Polar metabolites in mouse bone marrow-derived macrophages after NLRP3 inflammasome activation with or without the PDHK inhibitor JX06

Mouse bone marrow-derived macrophages were either left untreated or primed with LPS for 3 h and then given extracellular ATP for 45 min. This is a standard two-step way to activate the NLRP3 inflammasome: ATP acts through the P2X7 receptor, leading to caspase-1 cleavage, IL-1β release and pyroptotic cell death. In one arm, ATP was given together with JX06, an inhibitor of pyruvate dehydrogenase kinase (PDHK), which normally switches off pyruvate dehydrogenase; the study reports, however, that PDHK inhibition dampens the inflammasome independently of this canonical action. Untreated controls received neither LPS nor ATP, so any difference from them reflects the combined stimulus.

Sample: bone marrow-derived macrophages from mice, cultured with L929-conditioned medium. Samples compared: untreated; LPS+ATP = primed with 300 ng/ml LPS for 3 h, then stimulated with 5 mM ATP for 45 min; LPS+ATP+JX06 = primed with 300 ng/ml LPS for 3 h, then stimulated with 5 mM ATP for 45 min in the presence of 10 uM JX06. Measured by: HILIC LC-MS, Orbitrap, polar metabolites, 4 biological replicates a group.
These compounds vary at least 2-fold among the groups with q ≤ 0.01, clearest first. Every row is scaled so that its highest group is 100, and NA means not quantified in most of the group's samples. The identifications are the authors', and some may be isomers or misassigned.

Molecule,untreated,LPS+ATP,LPS+ATP+JX06
N-Carbamoylaspartic acid,100,<1,<1
NADH,100,<1,<1
AMP,<1,100,98
IMP,<1,100,68
Adenosine,<1,100,83
Cysteinylglycine,100,<1,<1
Dihydroxyacetone phosphate,1,100,84
Hypoxanthine,<1,100,58
FA 18:1,2,100,78
Palmitoleic acid,3,100,80
Glutathione,100,3,4
Inosine,2,100,72
Clupanodonic acid,4,100,46
Dihomo-gamma-linolenic acid,4,100,49
FA 18:2,4,100,64
Eicosenoic acid,4,100,69
Phosphoenolpyruvic acid,3,47,100
3-Phosphoglyceric acid or 2-Phosphoglyceric acid,4,52,100
Ribose phosphate,5,100,96
Phosphocreatine,100,8,12
DHA,6,100,45
Glyceric acid,5,53,100
CDP-choline,7,54,100
Glucose 6-phosphate or Fructose 6-phosphate,11,91,100
Glutathione disulfide,100,7,14
Hypotaurine,100,3,5
FA 14:1,8,97,100
Carnitine,100,11,20
Arachidonic acid,11,100,47
CAR 4:0,100,8,10
N-Formylglycinamide ribonucleotide,4,45,100
9(10)-EpOME or 12(13)-EpOME,8,100,51
CMP-N-acetylneuraminic acid,100,8,17
Hexitol,7,91,100
Taurine,100,19,22
Pentadecanoic acid,17,100,87
N-Acetylneuraminic acid,100,16,27
Myristic acid,19,100,92
15(S)-HETrE,13,100,49
ADP,13,72,100
Margaric acid,17,100,79
Xanthine,19,100,99
"Sedoheptulose 1,7-bisphosphate",4,98,100
Acetylcholine or gamma-Butyrobetaine,100,21,35
Pyruvic acid,15,72,100
NAD+,100,19,30
CAR 2:0,100,20,32
Phosphocholine,100,22,39
CAR 18:2,13,64,100
UDP-N-acetylglucosamine or UDP-N-acetylgalactosamine,100,24,44
N-Methylethanolamine phosphate,100,22,38
6-Phosphogluconic acid,19,79,100
Alanylleucine,100,16,31
"Fructose 1,6-bisphosphate",17,75,100
CAR 16:1,23,49,100
Erythrose 4-phosphate,15,74,100
2'-Deoxycytidine,100,19,20
Glycerol 3-phosphate,100,26,32
Phosphodimethylethanolamine,100,23,49
N-Acetylaspartic acid or 2-Amino-3-oxoadipic acid,100,24,34
5'-Methylthioadenosine,100,19,23
Glycerophosphocholine,100,32,51
Ornithine,21,100,96
Cystine,31,95,100
Cysteic acid,100,42,28
UDP-glucose or UDP-galactose,100,32,55
"N6,N6,N6-Trimethyllysine",100,25,43
Xylonic acid or Lyxonic acid,100,31,41
UDP-xylose,100,7,16
ADP-mannose or GDP-fucose or ADP-glucose,100,28,75
Glucosamine 6-phosphate,100,32,53
Cytosine,100,27,28
5-Hydroxyisouric acid,25,82,100
N-Acetylserylaspartic acid,100,26,36
Carnosine,100,22,40
Sarcosine,100,23,17
Palmitic acid,36,100,85
GMP,29,100,99
Argininosuccinic acid,28,50,100
Riboflavin,31,92,100
cis-Aconitic acid,100,36,54
Dihydrothymine,100,36,44
Indole-3-acetic acid or 5-Hydroxyindoleacetaldehyde,42,100,99
GDP-mannose,37,51,100
Citric acid or Isocitric acid,100,40,51
Man-beta1-4-GlcNAc,100,33,56
Itaconic acid or Mesaconic acid,100,44,58
CAR 18:1,40,52,100
CAR 14:0,100,34,71
Deoxyribose 5-phosphate or Deoxyribose 1-phosphate,100,38,63
N-Acetylglutamic acid,100,42,50
CTP,100,40,54
2-Aminomuconic acid,100,19,33
CDP,100,16,53
GDP,38,84,100
Folic acid,100,41,47
Creatinine,100,19,20
N-Acetylmethionine,100,71,36
Adrenochrome or Hippuric acid,100,45,59
Cytidine,100,43,56
CAR 16:0,56,46,100
ADP-ribose,39,100,78
Glycinamide ribonucleotide,100,46,52
3-Hydroxyisovalerylcarnitine,100,45,80
Citrulline,42,73,100
Gulonic acid,100,48,68
Pantothenic acid,49,100,97
Dihydroorotic acid,100,38,37
Kynurenine or Formyl-5-hydroxykynurenamine,100,66,41
2-Hydroxyglutaric acid,100,50,68
ATP,41,52,100
Azelaic acid,42,96,100
CAR 15:0,50,41,100
Trimethylamine N-oxide,100,49,41
CAR 3:0,100,45,84
Thiosulfate,100,47,69
CAR 5:1,100,47,64

Glutathione, its disulfide, NADH, phosphocreatine, carnitine and hypotaurine are highest in untreated cells and fall to about a tenth or less after LPS+ATP. This is consistent with ATP-opened membrane pores and pyroptosis letting small cytosolic metabolites escape. AMP, IMP, adenosine, inosine and hypoxanthine rise sharply with LPS+ATP, likely in part because the large dose of added ATP is broken down to these purines. Free fatty acids also rise, and several polyunsaturated ones such as arachidonic acid and DHA are roughly halved when JX06 is present. The glycolytic intermediates phosphoenolpyruvate and 3- or 2-phosphoglycerate peak in the JX06-treated cells.